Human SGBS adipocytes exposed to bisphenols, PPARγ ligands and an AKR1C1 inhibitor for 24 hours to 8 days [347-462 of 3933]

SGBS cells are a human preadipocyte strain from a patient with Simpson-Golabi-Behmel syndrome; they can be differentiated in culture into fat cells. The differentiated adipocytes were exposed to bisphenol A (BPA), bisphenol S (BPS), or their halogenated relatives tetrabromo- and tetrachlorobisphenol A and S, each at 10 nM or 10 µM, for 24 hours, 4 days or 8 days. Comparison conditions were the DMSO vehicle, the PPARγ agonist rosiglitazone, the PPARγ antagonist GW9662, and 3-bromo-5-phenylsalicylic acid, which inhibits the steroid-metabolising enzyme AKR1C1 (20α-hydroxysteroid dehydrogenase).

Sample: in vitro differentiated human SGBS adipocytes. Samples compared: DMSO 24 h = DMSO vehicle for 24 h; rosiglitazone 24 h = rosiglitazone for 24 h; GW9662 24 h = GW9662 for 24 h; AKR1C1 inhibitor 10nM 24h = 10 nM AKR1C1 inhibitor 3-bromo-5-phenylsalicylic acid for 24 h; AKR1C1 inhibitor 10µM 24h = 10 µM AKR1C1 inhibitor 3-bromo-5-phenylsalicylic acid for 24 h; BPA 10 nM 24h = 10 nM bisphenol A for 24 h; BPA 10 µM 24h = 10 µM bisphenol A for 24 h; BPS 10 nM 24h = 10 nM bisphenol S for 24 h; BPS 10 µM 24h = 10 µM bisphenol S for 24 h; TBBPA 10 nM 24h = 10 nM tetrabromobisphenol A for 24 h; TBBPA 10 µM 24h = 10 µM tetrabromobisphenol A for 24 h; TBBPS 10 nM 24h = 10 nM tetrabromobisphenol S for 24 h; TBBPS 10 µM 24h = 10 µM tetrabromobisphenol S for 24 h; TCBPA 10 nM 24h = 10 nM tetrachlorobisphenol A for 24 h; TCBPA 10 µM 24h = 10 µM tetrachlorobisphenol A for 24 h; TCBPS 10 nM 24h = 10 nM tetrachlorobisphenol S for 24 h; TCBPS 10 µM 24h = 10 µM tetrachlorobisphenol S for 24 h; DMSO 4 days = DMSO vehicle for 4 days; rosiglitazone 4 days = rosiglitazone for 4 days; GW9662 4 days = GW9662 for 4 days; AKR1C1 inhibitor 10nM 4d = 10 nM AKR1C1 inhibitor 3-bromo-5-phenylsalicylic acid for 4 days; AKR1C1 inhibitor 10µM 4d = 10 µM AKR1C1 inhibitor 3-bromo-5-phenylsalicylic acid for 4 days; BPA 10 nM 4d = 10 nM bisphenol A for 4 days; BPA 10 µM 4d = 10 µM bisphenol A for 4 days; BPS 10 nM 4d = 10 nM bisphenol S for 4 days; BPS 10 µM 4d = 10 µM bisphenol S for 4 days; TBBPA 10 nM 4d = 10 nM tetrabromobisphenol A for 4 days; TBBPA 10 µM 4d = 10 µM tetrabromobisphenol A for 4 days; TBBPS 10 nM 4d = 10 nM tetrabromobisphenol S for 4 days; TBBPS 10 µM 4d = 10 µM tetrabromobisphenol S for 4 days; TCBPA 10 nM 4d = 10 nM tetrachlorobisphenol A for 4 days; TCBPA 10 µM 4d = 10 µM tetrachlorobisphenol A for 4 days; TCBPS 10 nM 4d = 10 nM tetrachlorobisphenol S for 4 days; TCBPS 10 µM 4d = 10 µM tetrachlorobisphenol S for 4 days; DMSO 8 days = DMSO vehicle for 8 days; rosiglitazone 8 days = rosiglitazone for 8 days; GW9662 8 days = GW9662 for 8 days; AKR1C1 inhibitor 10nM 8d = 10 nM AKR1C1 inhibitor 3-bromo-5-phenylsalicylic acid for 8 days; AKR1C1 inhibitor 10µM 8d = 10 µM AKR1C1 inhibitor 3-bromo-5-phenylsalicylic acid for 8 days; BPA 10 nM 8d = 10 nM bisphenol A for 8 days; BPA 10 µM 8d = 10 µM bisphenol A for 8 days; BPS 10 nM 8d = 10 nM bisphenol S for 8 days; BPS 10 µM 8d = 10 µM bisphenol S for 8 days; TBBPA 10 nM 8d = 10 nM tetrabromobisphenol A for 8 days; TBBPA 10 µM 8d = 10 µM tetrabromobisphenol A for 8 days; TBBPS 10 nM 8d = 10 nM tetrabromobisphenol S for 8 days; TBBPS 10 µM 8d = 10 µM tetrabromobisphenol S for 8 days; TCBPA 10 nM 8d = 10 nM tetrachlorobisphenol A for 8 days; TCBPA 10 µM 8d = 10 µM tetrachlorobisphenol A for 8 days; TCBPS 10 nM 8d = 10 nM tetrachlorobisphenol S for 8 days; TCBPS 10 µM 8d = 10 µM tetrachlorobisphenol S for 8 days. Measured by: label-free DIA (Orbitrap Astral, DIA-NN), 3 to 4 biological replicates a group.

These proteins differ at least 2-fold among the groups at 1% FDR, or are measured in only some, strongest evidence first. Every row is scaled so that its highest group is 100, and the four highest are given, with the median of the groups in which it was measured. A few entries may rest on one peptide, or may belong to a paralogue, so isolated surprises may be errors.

  THOC2: AKR1C1 inhibitor 10nM 24h (100), AKR1C1 inhibitor 10µM 24h (94), TBBPS 10 nM 24h (65), TBBPS 10 µM 24h (62), median of 51 (31)
  ALDH1A3: TCBPA 10 µM 8d (100), TBBPA 10 µM 8d (90), TCBPA 10 µM 4d (68), TBBPA 10 µM 4d (58), median of 51 (27)
  SLC1A4: TBBPA 10 µM 8d (100), TCBPA 10 µM 8d (77), TBBPA 10 µM 4d (73), TCBPA 10 µM 4d (69), median of 51 (35)
  TPM3: BPA 10 nM 8d (100), AKR1C1 inhibitor 10nM 24h (85), TCBPS 10 nM 8d (84), BPS 10 nM 8d (82), median of 51 (27)
  PLA2R1: rosiglitazone 8 days (100), rosiglitazone 4 days (94), rosiglitazone 24 h (91), TCBPA 10 µM 24h (76), median of 51 (51)
  RAVER2: rosiglitazone 24 h (100), GW9662 24 h (85), BPS 10 µM 24h (81), DMSO 24 h (81), median of 50 (47)
  STING1: TBBPA 10 µM 8d (100), TCBPA 10 µM 8d (62), TCBPA 10 µM 4d (52), TBBPA 10 µM 4d (51), median of 51 (36)
  ABCA1: BPS 10 µM 8d (100), TBBPA 10 nM 8d (96), AKR1C1 inhibitor 10µM 8d (95), TCBPS 10 nM 4d (93), median of 51 (84)
  CYP27A1: TBBPS 10 nM 8d (100), TCBPS 10 nM 8d (93), TBBPA 10 nM 8d (91), BPS 10 nM 8d (84), median of 51 (42)
  FBXO9: TCBPS 10 µM 8d (100), TCBPS 10 µM 4d (94), TBBPS 10 µM 4d (86), TCBPS 10 µM 24h (85), median of 51 (70)
  COQ8B: TCBPA 10 nM 24h (100), TCBPA 10 µM 4d (93), TBBPA 10 µM 24h (86), BPS 10 µM 4d (85), median of 51 (74)
  PLEKHH3: rosiglitazone 8 days (100), DMSO 24 h (100), TCBPS 10 nM 24h (92), BPA 10 nM 24h (91), median of 51 (77)
  CCDC92: BPS 10 µM 8d (100), TCBPA 10 nM 8d (99), AKR1C1 inhibitor 10nM 8d (98), TBBPS 10 nM 8d (96), median of 51 (78)
  ERAL1: rosiglitazone 24 h (100), rosiglitazone 4 days (94), rosiglitazone 8 days (93), GW9662 24 h (93), median of 51 (71)
  RAB27A: TBBPA 10 µM 8d (100), TCBPA 10 µM 8d (89), TCBPA 10 µM 4d (62), TBBPA 10 µM 4d (57), median of 51 (35)
  PPTC7: TBBPS 10 µM 8d (100), rosiglitazone 8 days (98), TCBPS 10 µM 4d (97), BPS 10 nM 24h (94), median of 51 (71)
  TMEM161A: DMSO 24 h (100), rosiglitazone 24 h (95), rosiglitazone 8 days (89), AKR1C1 inhibitor 10µM 24h (88), median of 50 (69)
  COL1A2: BPA 10 nM 8d (100), BPA 10 nM 4d (93), AKR1C1 inhibitor 10nM 24h (93), BPS 10 nM 8d (92), median of 51 (76)
  MAP2K6: DMSO 8 days (100), TBBPA 10 nM 8d (91), BPA 10 µM 8d (90), TCBPA 10 nM 8d (84), median of 51 (47)
  TLE1: rosiglitazone 4 days (100), rosiglitazone 8 days (94), rosiglitazone 24 h (91), TBBPS 10 µM 4d (77), median of 51 (51)
  GFAP: BPA 10 µM 8d (100), GW9662 8 days (88), TBBPS 10 nM 8d (86), TCBPS 10 nM 8d (86), median of 51 (43)
  RBMX: AKR1C1 inhibitor 10µM 24h (100), AKR1C1 inhibitor 10nM 24h (96), TBBPS 10 µM 24h (56), BPS 10 nM 24h (54), median of 51 (31)
  NADK: TBBPS 10 µM 4d (100), AKR1C1 inhibitor 10nM 8d (99), TCBPS 10 µM 8d (98), rosiglitazone 24 h (98), median of 51 (88)
  SLC20A1: rosiglitazone 24 h (100), TCBPA 10 nM 24h (97), BPA 10 µM 24h (84), TBBPA 10 µM 24h (76), median of 51 (42)
  SLIT2: TBBPA 10 µM 8d (100), TCBPA 10 µM 8d (57), BPA 10 nM 8d (43), TCBPA 10 µM 4d (38), median of 51 (25)
  SDF2: BPA 10 nM 8d (100), DMSO 8 days (99), TCBPA 10 µM 24h (99), BPA 10 µM 8d (99), median of 51 (84)
  SORT1: AKR1C1 inhibitor 10nM 8d (100), AKR1C1 inhibitor 10µM 8d (99), AKR1C1 inhibitor 10µM 4d (97), rosiglitazone 24 h (94), median of 51 (57)
  COL15A1: BPS 10 nM 8d (100), BPA 10 µM 8d (92), BPA 10 nM 8d (90), TCBPS 10 nM 8d (80), median of 51 (44)
  WLS: BPA 10 nM 8d (100), TCBPS 10 nM 8d (97), TBBPS 10 nM 8d (94), DMSO 8 days (93), median of 51 (56)
  AHNAK2: BPS 10 nM 8d (100), TCBPA 10 µM 8d (90), TBBPA 10 µM 8d (90), AKR1C1 inhibitor 10nM 8d (87), median of 51 (44)
  FGR: rosiglitazone 8 days (100), TCBPS 10 µM 8d (74), TBBPS 10 µM 8d (72), rosiglitazone 4 days (71), median of 51 (40)
  SEC24D: TBBPA 10 µM 8d (100), TCBPA 10 µM 8d (72), TBBPA 10 µM 4d (63), TCBPA 10 µM 4d (56), median of 51 (36)
  RPL22L1: TBBPA 10 µM 8d (100), TBBPS 10 µM 24h (99), TBBPS 10 nM 24h (94), BPA 10 nM 24h (94), median of 51 (44)
  PFKFB1: rosiglitazone 8 days (100), TCBPS 10 µM 8d (100), TBBPS 10 µM 8d (93), AKR1C1 inhibitor 10µM 8d (83), median of 51 (63)
  SHISA4: TCBPS 10 nM 4d (100), TBBPS 10 nM 8d (92), TBBPA 10 nM 8d (89), BPS 10 nM 4d (88), median of 51 (40)
  DPYSL4: rosiglitazone 24 h (100), rosiglitazone 4 days (91), DMSO 24 h (90), rosiglitazone 8 days (88), median of 51 (52)
  CHTOP: AKR1C1 inhibitor 10nM 24h (100), AKR1C1 inhibitor 10µM 24h (99), DMSO 24 h (84), rosiglitazone 24 h (79), median of 51 (35)
  UGCG: TBBPA 10 µM 8d (100), TBBPS 10 µM 24h (46), TCBPS 10 µM 24h (44), DMSO 24 h (43), median of 51 (30)
  ACAD9: rosiglitazone 8 days (100), AKR1C1 inhibitor 10µM 8d (98), AKR1C1 inhibitor 10nM 8d (97), TBBPS 10 nM 4d (96), median of 51 (85)
  GYS1: DMSO 24 h (100), TBBPA 10 µM 4d (85), TBBPA 10 µM 8d (84), TCBPA 10 µM 4d (80), median of 51 (42)
  MINDY1: DMSO 8 days (100), BPA 10 µM 8d (97), GW9662 8 days (91), BPS 10 µM 8d (91), median of 51 (80)
  STEAP3: TCBPS 10 nM 8d (100), BPA 10 nM 8d (99), BPA 10 µM 8d (98), BPA 10 nM 4d (89), median of 51 (59)
  ALAS1: rosiglitazone 8 days (100), TCBPS 10 µM 8d (90), TBBPS 10 µM 8d (87), rosiglitazone 4 days (84), median of 51 (48)
  MRPL3: rosiglitazone 8 days (100), rosiglitazone 4 days (99), GW9662 24 h (97), TCBPS 10 µM 8d (97), median of 51 (89)
  MRPL13: GW9662 4 days (100), GW9662 8 days (97), rosiglitazone 4 days (96), TBBPS 10 nM 4d (95), median of 51 (87)
  SLC38A10: BPS 10 µM 4d (100), BPS 10 µM 8d (99), BPA 10 µM 4d (95), DMSO 24 h (91), median of 51 (83)
  EFS: BPA 10 µM 4d (100), BPS 10 µM 8d (98), TCBPA 10 nM 8d (96), BPS 10 µM 4d (93), median of 51 (72)
  MRPL45: rosiglitazone 8 days (100), rosiglitazone 4 days (94), GW9662 4 days (92), TBBPS 10 nM 24h (92), median of 51 (84)
  HCAR3: rosiglitazone 8 days (100), rosiglitazone 24 h (95), TBBPS 10 µM 8d (89), TBBPS 10 µM 4d (83), median of 51 (47)
  SCUBE3: rosiglitazone 24 h (100), AKR1C1 inhibitor 10µM 24h (89), AKR1C1 inhibitor 10nM 24h (83), TBBPS 10 µM 24h (82), median of 51 (49)
  FDFT1: TCBPS 10 µM 4d (100), TBBPS 10 µM 4d (98), TCBPS 10 µM 8d (97), TBBPS 10 µM 8d (94), median of 51 (70)
  RNF126: rosiglitazone 24 h (100), rosiglitazone 4 days (80), DMSO 24 h (78), TBBPA 10 nM 24h (75), median of 51 (48)
  TMEM127: TBBPA 10 µM 8d (100), TCBPA 10 µM 4d (66), TBBPA 10 µM 4d (62), TCBPA 10 µM 8d (62), median of 51 (33)
  CYP2U1: TCBPA 10 µM 8d (100), TBBPA 10 µM 8d (99), BPA 10 µM 8d (91), BPS 10 nM 8d (73), median of 51 (46)
  BAZ2A: TBBPS 10 µM 4d (100), TCBPS 10 µM 8d (94), AKR1C1 inhibitor 10nM 8d (90), TCBPS 10 µM 4d (88), median of 51 (64)
  TCN2: TBBPS 10 nM 8d (100), TCBPA 10 nM 8d (99), BPA 10 µM 8d (95), TBBPA 10 nM 8d (95), median of 51 (60)
  RBMXL1: AKR1C1 inhibitor 10µM 24h (100), AKR1C1 inhibitor 10nM 24h (92), TBBPS 10 µM 24h (66), TBBPS 10 nM 24h (64), median of 51 (32)
  TOP2B: AKR1C1 inhibitor 10nM 24h (100), AKR1C1 inhibitor 10µM 24h (91), BPS 10 nM 8d (41), TBBPA 10 µM 8d (41), median of 51 (23)
  PLEKHF1: TBBPA 10 µM 8d (100), TCBPA 10 µM 8d (58), BPA 10 nM 8d (51), BPA 10 µM 8d (48), median of 51 (30)
  ANXA6: TBBPA 10 µM 8d (100), TBBPS 10 µM 8d (82), TBBPA 10 µM 24h (81), TBBPS 10 µM 4d (81), median of 51 (76)
  RFTN1: DMSO 8 days (100), GW9662 24 h (97), GW9662 8 days (92), DMSO 24 h (91), median of 51 (75)
  TMEM109: TBBPA 10 µM 8d (100), TCBPS 10 µM 8d (98), AKR1C1 inhibitor 10nM 8d (98), BPA 10 µM 8d (94), median of 51 (81)
  MRPL28: BPA 10 µM 24h (100), rosiglitazone 4 days (95), GW9662 24 h (95), rosiglitazone 8 days (94), median of 51 (84)
  NCOA7: TBBPA 10 µM 8d (100), TCBPA 10 µM 8d (67), TBBPA 10 µM 4d (50), TCBPA 10 µM 4d (45), median of 51 (31)
  PPP2R1B: BPS 10 µM 8d (100), AKR1C1 inhibitor 10µM 8d (99), TCBPA 10 nM 8d (99), TBBPS 10 nM 8d (95), median of 51 (78)
  TUBB8: TCBPS 10 nM 8d (100), BPA 10 nM 8d (97), AKR1C1 inhibitor 10µM 8d (89), TBBPA 10 µM 8d (89), median of 51 (38)
  PEX26: TBBPS 10 µM 4d (100), TCBPS 10 µM 8d (96), TBBPS 10 µM 8d (96), rosiglitazone 8 days (92), median of 51 (71)
  ENTREP3: TBBPS 10 nM 4d (100), TBBPA 10 nM 4d (100), TCBPA 10 nM 4d (89), BPS 10 µM 4d (87), median of 51 (58)
  ABCA6: BPA 10 µM 8d (100), BPS 10 nM 8d (99), BPA 10 nM 8d (99), TCBPA 10 nM 8d (93), median of 51 (47)
  PDE3B: rosiglitazone 8 days (100), rosiglitazone 4 days (84), TBBPS 10 µM 8d (84), rosiglitazone 24 h (78), median of 51 (55)
  ACADL: TCBPS 10 µM 8d (100), rosiglitazone 8 days (90), AKR1C1 inhibitor 10µM 8d (84), BPS 10 µM 8d (83), median of 51 (47)
  IGFBP3: TCBPA 10 µM 8d (100), TBBPA 10 µM 8d (95), BPS 10 nM 8d (69), BPA 10 nM 8d (60), median of 51 (36)
  ACO1: rosiglitazone 8 days (100), TCBPS 10 µM 8d (82), TBBPS 10 µM 8d (76), rosiglitazone 4 days (59), median of 51 (37)
  GYG2: TCBPA 10 µM 4d (100), TCBPA 10 µM 8d (92), DMSO 24 h (90), rosiglitazone 8 days (81), median of 51 (54)
  KANK2: DMSO 8 days (100), AKR1C1 inhibitor 10nM 8d (100), BPA 10 nM 8d (97), TCBPS 10 nM 4d (96), median of 51 (69)
  SEL1L3: TBBPA 10 µM 4d (100), TCBPA 10 µM 4d (77), TCBPA 10 µM 8d (71), TCBPS 10 nM 4d (70), median of 49 (56)
  CD55: TBBPA 10 µM 8d (100), TCBPA 10 µM 8d (47), TBBPA 10 µM 4d (46), TCBPA 10 µM 4d (41), median of 51 (29)
  NMI: TBBPA 10 µM 8d (100), TCBPA 10 µM 8d (87), TCBPA 10 µM 4d (56), DMSO 8 days (55), median of 51 (34)
  CAMK1: BPS 10 µM 24h (100), BPA 10 µM 24h (98), TBBPS 10 µM 24h (97), TCBPS 10 nM 24h (97), median of 51 (73)
  NID1: DMSO 24 h (100), rosiglitazone 24 h (98), rosiglitazone 4 days (98), AKR1C1 inhibitor 10µM 24h (89), median of 51 (68)
  CNTNAP1: TCBPS 10 nM 8d (100), TBBPS 10 nM 8d (98), BPA 10 nM 8d (94), BPS 10 nM 8d (93), median of 51 (57)
  INSIG1: rosiglitazone 24 h (100), TCBPA 10 µM 4d (100), DMSO 24 h (86), GW9662 24 h (84), median of 51 (62)
  MCM3: BPA 10 nM 8d (100), TCBPS 10 nM 4d (91), TBBPA 10 nM 8d (90), BPS 10 nM 8d (90), median of 51 (64)
  VMA22: TBBPS 10 µM 4d (100), TBBPS 10 µM 8d (86), TCBPS 10 µM 4d (82), TCBPS 10 µM 8d (81), median of 51 (62)
  HMGCR: TCBPA 10 nM 24h (100), TCBPA 10 µM 4d (99), BPA 10 µM 24h (93), TBBPA 10 µM 24h (90), median of 51 (64)
  MRPS30: rosiglitazone 8 days (100), DMSO 24 h (99), rosiglitazone 24 h (94), GW9662 24 h (93), median of 51 (76)
  MRPL19: rosiglitazone 4 days (100), GW9662 8 days (96), TCBPS 10 µM 8d (95), BPS 10 µM 8d (95), median of 51 (84)
  MRPL24: rosiglitazone 4 days (100), GW9662 4 days (97), GW9662 24 h (94), BPS 10 µM 4d (92), median of 51 (84)
  PPP1R14B: BPS 10 µM 24h (100), TBBPS 10 µM 24h (96), BPA 10 µM 24h (92), BPA 10 nM 24h (92), median of 51 (53)
  CSTF2T: BPA 10 nM 24h (100), DMSO 24 h (98), AKR1C1 inhibitor 10nM 24h (97), TCBPS 10 µM 24h (96), median of 51 (65)
  FAM171A2: AKR1C1 inhibitor 10µM 8d (100), DMSO 24 h (83), TBBPA 10 nM 8d (83), DMSO 8 days (83), median of 51 (68)
  MRC2: BPA 10 nM 8d (100), BPA 10 µM 8d (99), DMSO 8 days (96), TCBPS 10 nM 8d (96), median of 51 (56)
  FGD3: AKR1C1 inhibitor 10nM 8d (100), TCBPS 10 µM 8d (92), TCBPS 10 nM 8d (86), TCBPA 10 nM 8d (82), median of 51 (59)
  PRELID3B: TBBPA 10 µM 8d (100), TBBPA 10 µM 4d (92), TBBPA 10 µM 24h (79), TCBPA 10 µM 8d (75), median of 51 (32)
  TYRO3: TBBPS 10 nM 8d (100), TCBPS 10 nM 8d (99), BPA 10 µM 8d (98), TCBPA 10 nM 8d (93), median of 51 (61)
  CYBRD1: TBBPA 10 µM 8d (100), BPA 10 µM 8d (87), BPS 10 nM 8d (83), BPA 10 nM 8d (77), median of 51 (49)
  QKI: rosiglitazone 8 days (100), rosiglitazone 4 days (91), rosiglitazone 24 h (87), TBBPS 10 µM 4d (82), median of 51 (58)
  NNAT: TBBPS 10 nM 24h (100), BPS 10 µM 24h (100), rosiglitazone 24 h (98), TCBPS 10 µM 24h (98), median of 49 (57)
  LUM: TBBPA 10 µM 8d (100), TCBPA 10 nM 8d (85), BPS 10 nM 4d (81), BPA 10 nM 8d (81), median of 51 (50)
  ORMDL1: TCBPA 10 µM 8d (100), TBBPA 10 µM 8d (95), TCBPA 10 µM 4d (76), rosiglitazone 8 days (74), median of 51 (36)
  CCN1: TBBPA 10 µM 8d (100), AKR1C1 inhibitor 10nM 24h (81), AKR1C1 inhibitor 10µM 24h (69), TBBPA 10 µM 24h (54), median of 51 (34)
  FGD4: TCBPA 10 nM 8d (100), TBBPS 10 nM 8d (100), AKR1C1 inhibitor 10µM 8d (98), TCBPS 10 µM 8d (98), median of 51 (80)
  CLDN11: TCBPA 10 µM 8d (100), TCBPA 10 µM 4d (70), GW9662 4 days (66), TBBPA 10 µM 8d (61), median of 51 (40)
  ACOX1: rosiglitazone 8 days (100), rosiglitazone 4 days (83), rosiglitazone 24 h (73), TBBPA 10 µM 24h (67), median of 51 (50)
  GXYLT2: TBBPS 10 µM 8d (100), TBBPS 10 µM 4d (92), TCBPS 10 µM 8d (87), TBBPS 10 nM 24h (85), median of 51 (59)
  SARDH: TCBPA 10 nM 8d (100), TBBPS 10 nM 8d (92), TBBPA 10 nM 8d (91), DMSO 8 days (88), median of 51 (46)
  CTHRC1: TCBPA 10 µM 4d (100), AKR1C1 inhibitor 10nM 4d (96), BPA 10 nM 4d (90), BPA 10 nM 8d (86), median of 51 (63)
  ARHGEF37: AKR1C1 inhibitor 10nM 8d (100), BPA 10 µM 8d (90), TBBPA 10 nM 8d (85), GW9662 8 days (83), median of 51 (47)
  PREX1: rosiglitazone 8 days (100), rosiglitazone 4 days (88), TCBPS 10 µM 8d (74), rosiglitazone 24 h (69), median of 50 (48)
  B3GLCT: TCBPA 10 nM 8d (100), BPS 10 µM 8d (99), AKR1C1 inhibitor 10nM 4d (97), BPA 10 nM 8d (96), median of 51 (84)
  GTF2I: TCBPS 10 nM 24h (100), BPS 10 nM 24h (99), BPS 10 µM 24h (99), TCBPS 10 nM 4d (99), median of 51 (92)
  UBE2A: rosiglitazone 24 h (100), DMSO 24 h (87), TCBPS 10 µM 24h (79), AKR1C1 inhibitor 10µM 24h (76), median of 51 (58)
  DUSP23: rosiglitazone 8 days (100), TBBPS 10 µM 8d (85), TCBPS 10 µM 8d (75), TBBPA 10 nM 24h (60), median of 51 (47)
  AOC2: BPS 10 µM 4d (100), BPA 10 µM 4d (93), AKR1C1 inhibitor 10µM 4d (90), BPS 10 µM 24h (89), median of 51 (79)
  ITPK1: GW9662 8 days (100), BPA 10 µM 4d (98), TBBPS 10 nM 24h (97), BPS 10 µM 24h (97), median of 51 (85)
  SLC35E1: DMSO 24 h (100), AKR1C1 inhibitor 10nM 24h (96), rosiglitazone 24 h (95), AKR1C1 inhibitor 10µM 24h (94), median of 51 (78)